# Monosome and polysome fractions of cultured rat cortical neurons after cycloheximide or harringtonine runoff

Mature cortical neurons cultured from embryonic rat cortex were treated with cycloheximide alone, or with harringtonine for 10 min before cycloheximide. Ribosomes were then pelleted from the monosome and pooled polysome fractions of sucrose gradients. Harringtonine traps ribosomes at start codons but lets elongating ribosomes finish and run off their mRNAs, while cycloheximide freezes elongating ribosomes in place. Comparing the four fractions shows which proteins travel with elongating ribosomes and which move to lighter fractions once those ribosomes run off.

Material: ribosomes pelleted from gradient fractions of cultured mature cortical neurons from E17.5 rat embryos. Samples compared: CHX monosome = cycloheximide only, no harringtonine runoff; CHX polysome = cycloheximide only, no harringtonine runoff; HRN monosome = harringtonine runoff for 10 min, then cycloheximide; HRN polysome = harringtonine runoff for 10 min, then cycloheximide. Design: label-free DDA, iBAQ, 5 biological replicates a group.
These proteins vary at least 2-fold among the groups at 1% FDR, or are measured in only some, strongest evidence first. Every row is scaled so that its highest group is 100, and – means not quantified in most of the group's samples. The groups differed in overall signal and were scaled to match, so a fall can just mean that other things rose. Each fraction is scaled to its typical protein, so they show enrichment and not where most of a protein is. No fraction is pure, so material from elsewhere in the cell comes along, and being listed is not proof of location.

• UPF1; CHX monosome = 1, CHX polysome = 100, HRN monosome = 8, HRN polysome = 84
• PABPC1; CHX monosome = 6, CHX polysome = 100, HRN monosome = 17, HRN polysome = 80
• PGAM5; CHX monosome = 5, CHX polysome = 41, HRN monosome = 5, HRN polysome = 100
• GLUL; CHX monosome = 100, CHX polysome = 5, HRN monosome = 76, HRN polysome = 9
• PPIA/PPIAL4F/PPIAL4C/…; CHX monosome = 5, CHX polysome = 95, HRN monosome = 8, HRN polysome = 100
• ELAVL4; CHX monosome = 6, CHX polysome = 94, HRN monosome = 8, HRN polysome = 100
• G3BP2; CHX monosome = 7, CHX polysome = 100, HRN monosome = 8, HRN polysome = 31
• PURA; CHX monosome = 6, CHX polysome = 68, HRN monosome = 19, HRN polysome = 100
• EEF2; CHX monosome = 17, CHX polysome = 4, HRN monosome = 100, HRN polysome = 15
• RRBP1; CHX monosome = 6, CHX polysome = 81, HRN monosome = 17, HRN polysome = 100
• RPS23; CHX monosome = 10, CHX polysome = 100, HRN monosome = 42, HRN polysome = 39
• RPS8; CHX monosome = 9, CHX polysome = 100, HRN monosome = 46, HRN polysome = 45
• RPS25; CHX monosome = 9, CHX polysome = 100, HRN monosome = 47, HRN polysome = 52
• RPS12; CHX monosome = 10, CHX polysome = 100, HRN monosome = 41, HRN polysome = 50
• YBX1; CHX monosome = 9, CHX polysome = 57, HRN monosome = 19, HRN polysome = 100
• RPS19; CHX monosome = 10, CHX polysome = 100, HRN monosome = 49, HRN polysome = 50
• RPS6; CHX monosome = 9, CHX polysome = 100, HRN monosome = 57, HRN polysome = 55
• RPS26/RPS26P11; CHX monosome = 8, CHX polysome = 100, HRN monosome = 60, HRN polysome = 39
• RPS16; CHX monosome = 9, CHX polysome = 100, HRN monosome = 65, HRN polysome = 40
• CTTN; CHX monosome = 99, CHX polysome = 7, HRN monosome = 100, HRN polysome = 9
• RPS5; CHX monosome = 10, CHX polysome = 100, HRN monosome = 48, HRN polysome = 34
• RPSA; CHX monosome = 13, CHX polysome = 100, HRN monosome = 47, HRN polysome = 59
• RPS28; CHX monosome = 12, CHX polysome = 100, HRN monosome = 53, HRN polysome = 54
• HNRNPC; CHX monosome = 11, CHX polysome = 95, HRN monosome = 11, HRN polysome = 100
• SERBP1; CHX monosome = 8, CHX polysome = 100, HRN monosome = 90, HRN polysome = 40
• RPL24; CHX monosome = 11, CHX polysome = 100, HRN monosome = 60, HRN polysome = 46
• RPL17; CHX monosome = 11, CHX polysome = 100, HRN monosome = 58, HRN polysome = 53
• RPS24; CHX monosome = 8, CHX polysome = 100, HRN monosome = 45, HRN polysome = 43
• RPS13; CHX monosome = 12, CHX polysome = 100, HRN monosome = 57, HRN polysome = 53
• STAU2; CHX monosome = 5, CHX polysome = 42, HRN monosome = 10, HRN polysome = 100
• PSMD13; CHX monosome = 91, CHX polysome = 9, HRN monosome = 100, HRN polysome = 7
• RPL23A; CHX monosome = 13, CHX polysome = 100, HRN monosome = 48, HRN polysome = 51
• PSMD11; CHX monosome = 100, CHX polysome = 12, HRN monosome = 83, HRN polysome = 14
• RPS15; CHX monosome = 8, CHX polysome = 100, HRN monosome = 68, HRN polysome = 46
• H1-2; CHX monosome = 13, CHX polysome = 100, HRN monosome = 28, HRN polysome = 96
• CCT8; CHX monosome = 100, CHX polysome = 14, HRN monosome = 82, HRN polysome = 17
• RPS10/RPS10P5; CHX monosome = 12, CHX polysome = 100, HRN monosome = 49, HRN polysome = 50
• RPL14; CHX monosome = 13, CHX polysome = 100, HRN monosome = 41, HRN polysome = 47
• RPLP0/RPLP0P6; CHX monosome = 14, CHX polysome = 100, HRN monosome = 53, HRN polysome = 48
• RPS27; CHX monosome = 12, CHX polysome = 100, HRN monosome = 68, HRN polysome = 49
• OLA1; CHX monosome = 10, CHX polysome = 95, HRN monosome = 13, HRN polysome = 100
• RPL11; CHX monosome = 13, CHX polysome = 100, HRN monosome = 55, HRN polysome = 48
• PHB2; CHX monosome = 87, CHX polysome = 15, HRN monosome = 100, HRN polysome = 26
• PSMC3; CHX monosome = 100, CHX polysome = 13, HRN monosome = 88, HRN polysome = 15
• PABPC4; CHX monosome = 5, CHX polysome = 100, HRN monosome = 23, HRN polysome = 84
• PSMD1; CHX monosome = 100, CHX polysome = 11, HRN monosome = 80, HRN polysome = 17
• PSMD12; CHX monosome = 100, CHX polysome = 10, HRN monosome = 94, HRN polysome = 15
• MVP; CHX monosome = 100, CHX polysome = 14, HRN monosome = 81, HRN polysome = 24
• RPL30; CHX monosome = 14, CHX polysome = 100, HRN monosome = 58, HRN polysome = 42
• RPS20; CHX monosome = 10, CHX polysome = 100, HRN monosome = 50, HRN polysome = 69
• RPL28; CHX monosome = 12, CHX polysome = 100, HRN monosome = 62, HRN polysome = 53
• CENPV; CHX monosome = 19, CHX polysome = 100, HRN monosome = 14, HRN polysome = 85
• NDUFV1; CHX monosome = 100, CHX polysome = 13, HRN monosome = 82, HRN polysome = 24
• RPS21; CHX monosome = 11, CHX polysome = 100, HRN monosome = 58, HRN polysome = 54
• RPL36; CHX monosome = 15, CHX polysome = 100, HRN monosome = 64, HRN polysome = 44
• RPL36A/RPL36AL; CHX monosome = 9, CHX polysome = 100, HRN monosome = 60, HRN polysome = 40
• RPS3; CHX monosome = 12, CHX polysome = 100, HRN monosome = 58, HRN polysome = 48
• RPL18A; CHX monosome = 13, CHX polysome = 100, HRN monosome = 58, HRN polysome = 56
• RPL9; CHX monosome = 14, CHX polysome = 100, HRN monosome = 53, HRN polysome = 41
• RPL22; CHX monosome = 16, CHX polysome = 100, HRN monosome = 48, HRN polysome = 51
• RPS2; CHX monosome = 14, CHX polysome = 100, HRN monosome = 58, HRN polysome = 42
• RPS9; CHX monosome = 13, CHX polysome = 100, HRN monosome = 97, HRN polysome = 43
• RPL18; CHX monosome = 13, CHX polysome = 100, HRN monosome = 64, HRN polysome = 57
• HK1; CHX monosome = 15, CHX polysome = 97, HRN monosome = 11, HRN polysome = 100
• RBM8A; CHX monosome = 19, CHX polysome = 89, HRN monosome = 20, HRN polysome = 100
• RPL10A; CHX monosome = 14, CHX polysome = 100, HRN monosome = 56, HRN polysome = 60
• HP1BP3; CHX monosome = 10, CHX polysome = 95, HRN monosome = 10, HRN polysome = 100
• RPL4; CHX monosome = 15, CHX polysome = 100, HRN monosome = 61, HRN polysome = 39
• NPM1; CHX monosome = 16, CHX polysome = 100, HRN monosome = 46, HRN polysome = 44
• RBMX/RBMXL1; CHX monosome = 11, CHX polysome = 100, HRN monosome = 12, HRN polysome = 83
• RPS3A; CHX monosome = 15, CHX polysome = 100, HRN monosome = 75, HRN polysome = 57
• RPL31; CHX monosome = 16, CHX polysome = 100, HRN monosome = 51, HRN polysome = 61
• RPL12; CHX monosome = 15, CHX polysome = 100, HRN monosome = 57, HRN polysome = 50
• PSMC5; CHX monosome = 100, CHX polysome = 11, HRN monosome = 98, HRN polysome = 22
• HDLBP; CHX monosome = 9, CHX polysome = 100, HRN monosome = 26, HRN polysome = 28
• RPL3; CHX monosome = 15, CHX polysome = 100, HRN monosome = 78, HRN polysome = 62
• RPL7A; CHX monosome = 15, CHX polysome = 100, HRN monosome = 59, HRN polysome = 47
• RPL26/RPL26L1; CHX monosome = 17, CHX polysome = 100, HRN monosome = 63, HRN polysome = 54
• RACK1; CHX monosome = 19, CHX polysome = 100, HRN monosome = 57, HRN polysome = 63
• PSMC2; CHX monosome = 100, CHX polysome = 12, HRN monosome = 95, HRN polysome = 16
• TPP2; CHX monosome = 78, CHX polysome = 6, HRN monosome = 100, HRN polysome = 12
• RPS17; CHX monosome = 14, CHX polysome = 100, HRN monosome = 62, HRN polysome = 52
• RPL23; CHX monosome = 16, CHX polysome = 100, HRN monosome = 82, HRN polysome = 44
• RPS7; CHX monosome = 17, CHX polysome = 100, HRN monosome = 54, HRN polysome = 44
• RPL5; CHX monosome = 15, CHX polysome = 100, HRN monosome = 84, HRN polysome = 54
• RPL8; CHX monosome = 14, CHX polysome = 100, HRN monosome = 78, HRN polysome = 51
• PSMD14; CHX monosome = 100, CHX polysome = 12, HRN monosome = 64, HRN polysome = 15
• RPS4X; CHX monosome = 15, CHX polysome = 100, HRN monosome = 63, HRN polysome = 42
• RPL19; CHX monosome = 13, CHX polysome = 100, HRN monosome = 59, HRN polysome = 50
• VDAC2; CHX monosome = 30, CHX polysome = 100, HRN monosome = 24, HRN polysome = 100
• ERH; CHX monosome = 20, CHX polysome = 86, HRN monosome = 27, HRN polysome = 100
• VDAC1; CHX monosome = 23, CHX polysome = 93, HRN monosome = 21, HRN polysome = 100
• DLAT; CHX monosome = 100, CHX polysome = 13, HRN monosome = 88, HRN polysome = 21
• MAGOH/MAGOHB; CHX monosome = 20, CHX polysome = 98, HRN monosome = 18, HRN polysome = 100
• CCT3; CHX monosome = 100, CHX polysome = 17, HRN monosome = 75, HRN polysome = 21
• RPS14; CHX monosome = 16, CHX polysome = 100, HRN monosome = 69, HRN polysome = 62
• RPL15; CHX monosome = 18, CHX polysome = 100, HRN monosome = 60, HRN polysome = 43
• ACLY; CHX monosome = 100, CHX polysome = 21, HRN monosome = 61, HRN polysome = 13
• H1-5; CHX monosome = 16, CHX polysome = 100, HRN monosome = 31, HRN polysome = 68
• NDUFS1; CHX monosome = 100, CHX polysome = 13, HRN monosome = 96, HRN polysome = 17
• HNRNPL; CHX monosome = 30, CHX polysome = 92, HRN monosome = 23, HRN polysome = 100
• CCT4; CHX monosome = 100, CHX polysome = 12, HRN monosome = 79, HRN polysome = 22
• TCP1; CHX monosome = 100, CHX polysome = 21, HRN monosome = 84, HRN polysome = 28
• RPL6; CHX monosome = 19, CHX polysome = 100, HRN monosome = 76, HRN polysome = 49
• RPL13; CHX monosome = 19, CHX polysome = 100, HRN monosome = 79, HRN polysome = 55
• GDI1; CHX monosome = 33, CHX polysome = 100, HRN monosome = 16, HRN polysome = 81
• CCT7; CHX monosome = 100, CHX polysome = 15, HRN monosome = 77, HRN polysome = 25
• RPL22L1; CHX monosome = 16, CHX polysome = 100, HRN monosome = 68, HRN polysome = 58
• HNRNPH1; CHX monosome = 23, CHX polysome = 76, HRN monosome = 24, HRN polysome = 100
• GLUD1/GLUD2; CHX monosome = 100, CHX polysome = 19, HRN monosome = 94, HRN polysome = 19
• SF3B3; CHX monosome = 19, CHX polysome = 65, HRN monosome = 16, HRN polysome = 100
• RPL7; CHX monosome = 15, CHX polysome = 100, HRN monosome = 74, HRN polysome = 44
• RPL37A; CHX monosome = 16, CHX polysome = 100, HRN monosome = 68, HRN polysome = 56
• RPS18; CHX monosome = 15, CHX polysome = 100, HRN monosome = 66, HRN polysome = 44
• CCT2; CHX monosome = 88, CHX polysome = 25, HRN monosome = 100, HRN polysome = 25
• RPS11; CHX monosome = 18, CHX polysome = 100, HRN monosome = 79, HRN polysome = 52
• DPYSL3; CHX monosome = 100, CHX polysome = 21, HRN monosome = 78, HRN polysome = 25
• EIF4A3; CHX monosome = 19, CHX polysome = 81, HRN monosome = 17, HRN polysome = 100
• CCT6A; CHX monosome = 100, CHX polysome = 16, HRN monosome = 80, HRN polysome = 24
• ILF2; CHX monosome = 22, CHX polysome = 93, HRN monosome = 25, HRN polysome = 100
• NACA; CHX monosome = 31, CHX polysome = 86, HRN monosome = 100, HRN polysome = 20
• ILF3; CHX monosome = 19, CHX polysome = 79, HRN monosome = 28, HRN polysome = 100
• SYT1; CHX monosome = 31, CHX polysome = 63, HRN monosome = 22, HRN polysome = 100
• RPL13A; CHX monosome = 16, CHX polysome = 82, HRN monosome = 100, HRN polysome = 57
• RPS15A; CHX monosome = 15, CHX polysome = 100, HRN monosome = 58, HRN polysome = 64
• PHB1; CHX monosome = 100, CHX polysome = 25, HRN monosome = 87, HRN polysome = 38
• PCBP2/PCBP3; CHX monosome = 21, CHX polysome = 85, HRN monosome = 20, HRN polysome = 100
• PURB; CHX monosome = 12, CHX polysome = 68, HRN monosome = 14, HRN polysome = 100
• PNN; CHX monosome = 15, CHX polysome = 100, HRN monosome = 15, HRN polysome = 68
• VDAC3; CHX monosome = 34, CHX polysome = 97, HRN monosome = 28, HRN polysome = 100
• RPL10; CHX monosome = 21, CHX polysome = 100, HRN monosome = 91, HRN polysome = 50
• SRSF1; CHX monosome = 29, CHX polysome = 100, HRN monosome = 33, HRN polysome = 99
• GYS1; CHX monosome = 16, CHX polysome = 91, HRN monosome = 14, HRN polysome = 100
• NCAM1; CHX monosome = 100, CHX polysome = 28, HRN monosome = 96, HRN polysome = 41
• RPL32; CHX monosome = 20, CHX polysome = 100, HRN monosome = 70, HRN polysome = 86
• PSMD2; CHX monosome = 100, CHX polysome = 14, HRN monosome = 80, HRN polysome = 17
• CSNK2A1/CSNK2A3; CHX monosome = 22, CHX polysome = 77, HRN monosome = 26, HRN polysome = 100
• ALYREF; CHX monosome = 22, CHX polysome = 97, HRN monosome = 38, HRN polysome = 100
• ERC2; CHX monosome = 25, CHX polysome = 55, HRN monosome = 18, HRN polysome = 100
• ERLIN2; CHX monosome = 100, CHX polysome = 32, HRN monosome = 88, HRN polysome = 48
• ATP1A3; CHX monosome = 100, CHX polysome = 32, HRN monosome = 82, HRN polysome = 47
• ATP5F1B; CHX monosome = 100, CHX polysome = 30, HRN monosome = 93, HRN polysome = 38
• RPL35; CHX monosome = 10, CHX polysome = 100, HRN monosome = 48, HRN polysome = 68
• RPL38; CHX monosome = 15, CHX polysome = 100, HRN monosome = 62, HRN polysome = 57
• RPS27A/UBC; CHX monosome = 39, CHX polysome = 100, HRN monosome = 36, HRN polysome = 62
• CRMP1; CHX monosome = 100, CHX polysome = 25, HRN monosome = 71, HRN polysome = 33
• TRA2B; CHX monosome = 30, CHX polysome = 89, HRN monosome = 26, HRN polysome = 100
• RPLP1; CHX monosome = 24, CHX polysome = 100, HRN monosome = 76, HRN polysome = 55
• ATP5F1A; CHX monosome = 100, CHX polysome = 37, HRN monosome = 75, HRN polysome = 49
• DYNC1H1; CHX monosome = 100, CHX polysome = 29, HRN monosome = 75, HRN polysome = 35
• DPYSL2; CHX monosome = 100, CHX polysome = 21, HRN monosome = 90, HRN polysome = 25
• HNRNPK; CHX monosome = 27, CHX polysome = 90, HRN monosome = 31, HRN polysome = 100
• RPL27; CHX monosome = 19, CHX polysome = 100, HRN monosome = 62, HRN polysome = 63
• SNRPD1; CHX monosome = 26, CHX polysome = 79, HRN monosome = 36, HRN polysome = 100
• HNRNPF; CHX monosome = 11, CHX polysome = 50, HRN monosome = 25, HRN polysome = 100
• VCP; CHX monosome = 100, CHX polysome = 26, HRN monosome = 86, HRN polysome = 13
• SNRPD3; CHX monosome = 40, CHX polysome = 89, HRN monosome = 36, HRN polysome = 100
• SNRPG/SNRPGP15; CHX monosome = 15, CHX polysome = 100, HRN monosome = 27, HRN polysome = 52
• RPL21; CHX monosome = 21, CHX polysome = 100, HRN monosome = 88, HRN polysome = 64
• PA2G4; CHX monosome = 24, CHX polysome = 48, HRN monosome = 100, HRN polysome = 35
• CAMK2B; CHX monosome = 100, CHX polysome = 31, HRN monosome = 76, HRN polysome = 38
• ATP1B1; CHX monosome = 100, CHX polysome = 39, HRN monosome = 86, HRN polysome = 49
• DBN1; CHX monosome = 100, CHX polysome = 33, HRN monosome = 97, HRN polysome = 45
• PRKRA; CHX monosome = 28, CHX polysome = 100, HRN monosome = 67, HRN polysome = 37
• GPM6A; CHX monosome = 100, CHX polysome = 33, HRN monosome = 71, HRN polysome = 47
• RPL35A; CHX monosome = 18, CHX polysome = 100, HRN monosome = 61, HRN polysome = 57
• RBM25; CHX monosome = 23, CHX polysome = 100, HRN monosome = 27, HRN polysome = 97
• TUBA4A; CHX monosome = 100, CHX polysome = 38, HRN monosome = 91, HRN polysome = 32
• SF3B1; CHX monosome = 26, CHX polysome = 100, HRN monosome = 17, HRN polysome = 80
• CSNK2B; CHX monosome = 26, CHX polysome = 52, HRN monosome = 25, HRN polysome = 100
• DDX5; CHX monosome = 43, CHX polysome = 86, HRN monosome = 26, HRN polysome = 100
• SPTAN1; CHX monosome = 100, CHX polysome = 33, HRN monosome = 94, HRN polysome = 57
• CAMK2A; CHX monosome = 100, CHX polysome = 32, HRN monosome = 92, HRN polysome = 46
• GNAO1; CHX monosome = 52, CHX polysome = 80, HRN monosome = 37, HRN polysome = 100
• PSMC1; CHX monosome = 76, CHX polysome = 58, HRN monosome = 100, HRN polysome = 23
• CCT5; CHX monosome = 100, CHX polysome = 21, HRN monosome = 86, HRN polysome = 25
• RPL27A; CHX monosome = 18, CHX polysome = 100, HRN monosome = 72, HRN polysome = 33
• DHX9; CHX monosome = 35, CHX polysome = 100, HRN monosome = 52, HRN polysome = 97
• CALM3/CALM2/CALM1; CHX monosome = 86, CHX polysome = 35, HRN monosome = 100, HRN polysome = 48
• AQP4; CHX monosome = 90, CHX polysome = 31, HRN monosome = 100, HRN polysome = 46
• HNRNPR; CHX monosome = 35, CHX polysome = 100, HRN monosome = 39, HRN polysome = 84
• ATP6V1B2; CHX monosome = 100, CHX polysome = 41, HRN monosome = 79, HRN polysome = 75
• HSPA5; CHX monosome = 45, CHX polysome = 100, HRN monosome = 38, HRN polysome = 50
• GNAQ; CHX monosome = 50, CHX polysome = 70, HRN monosome = 29, HRN polysome = 100
• SPTBN1; CHX monosome = 100, CHX polysome = 37, HRN monosome = 94, HRN polysome = 42
• FASN; CHX monosome = 100, CHX polysome = 32, HRN monosome = 76, HRN polysome = 29
• PSMD3; CHX monosome = 100, CHX polysome = 22, HRN monosome = 81, HRN polysome = 21
• EEF1G; CHX monosome = 100, CHX polysome = 44, HRN monosome = 82, HRN polysome = 40
• STOML2; CHX monosome = 85, CHX polysome = 36, HRN monosome = 100, HRN polysome = 49
• RTN1; CHX monosome = 100, CHX polysome = 38, HRN monosome = 50, HRN polysome = 58
• RAP1B/RAP1A/RAP1BL; CHX monosome = 61, CHX polysome = 100, HRN monosome = 35, HRN polysome = 75
• ATP6V1A; CHX monosome = 100, CHX polysome = 42, HRN monosome = 74, HRN polysome = 84
• AP2B1; CHX monosome = 100, CHX polysome = 46, HRN monosome = 69, HRN polysome = 38
• EEF1D; CHX monosome = 100, CHX polysome = 49, HRN monosome = 95, HRN polysome = 42
• CLTC; CHX monosome = 100, CHX polysome = 43, HRN monosome = 81, HRN polysome = 36
• NCL; CHX monosome = 31, CHX polysome = 100, HRN monosome = 98, HRN polysome = 45
• PRPF19; CHX monosome = 45, CHX polysome = 100, HRN monosome = 31, HRN polysome = 86
• ANK2; CHX monosome = 100, CHX polysome = 32, HRN monosome = 73, HRN polysome = 49
• FLOT2; CHX monosome = 43, CHX polysome = 74, HRN monosome = 44, HRN polysome = 100
• COPA; CHX monosome = 100, CHX polysome = 36, HRN monosome = 93, HRN polysome = 45
• SLC25A6; CHX monosome = 100, CHX polysome = 43, HRN monosome = 85, HRN polysome = 52
• YWHAB; CHX monosome = 37, CHX polysome = 83, HRN monosome = 67, HRN polysome = 100
• H4C1; CHX monosome = 88, CHX polysome = 41, HRN monosome = 100, HRN polysome = 58
• ACIN1; CHX monosome = 32, CHX polysome = 100, HRN monosome = 41, HRN polysome = 80
• H3C15; CHX monosome = 81, CHX polysome = 40, HRN monosome = 100, HRN polysome = 55
• HSPA8; CHX monosome = 57, CHX polysome = 98, HRN monosome = 48, HRN polysome = 100
• FLOT1; CHX monosome = 52, CHX polysome = 59, HRN monosome = 47, HRN polysome = 100
• RAB10; CHX monosome = 48, CHX polysome = 100, HRN monosome = 54, HRN polysome = 93
• CXADR; CHX monosome = 100, CHX polysome = 31, HRN monosome = 90, HRN polysome = 52
• CFL1; CHX monosome = 54, CHX polysome = 97, HRN monosome = 48, HRN polysome = 100
• MRPL49; CHX monosome = 59, CHX polysome = 80, HRN monosome = 42, HRN polysome = 100
• LMNB1; CHX monosome = 42, CHX polysome = 88, HRN monosome = 45, HRN polysome = 100
• AP2M1; CHX monosome = 100, CHX polysome = 50, HRN monosome = 78, HRN polysome = 57

Small- and large-subunit ribosomal proteins peak in the cycloheximide polysome fraction. After harringtonine runoff they are split more evenly between monosome and polysome fractions, yet much of their signal stays in the heavy fractions. Several RNA-binding proteins (ELAVL4, PURA, YBX1, STAU2, HNRNPC) are highest in the harringtonine polysome fraction, eEF2 is highest in the harringtonine monosome fraction, and soluble or organellar proteins such as glutamine synthetase, CCT6A and NDUFV1 sit mainly in the crude monosome fractions; the rat peptides were matched to human protein sequences, so names are those of the human orthologues.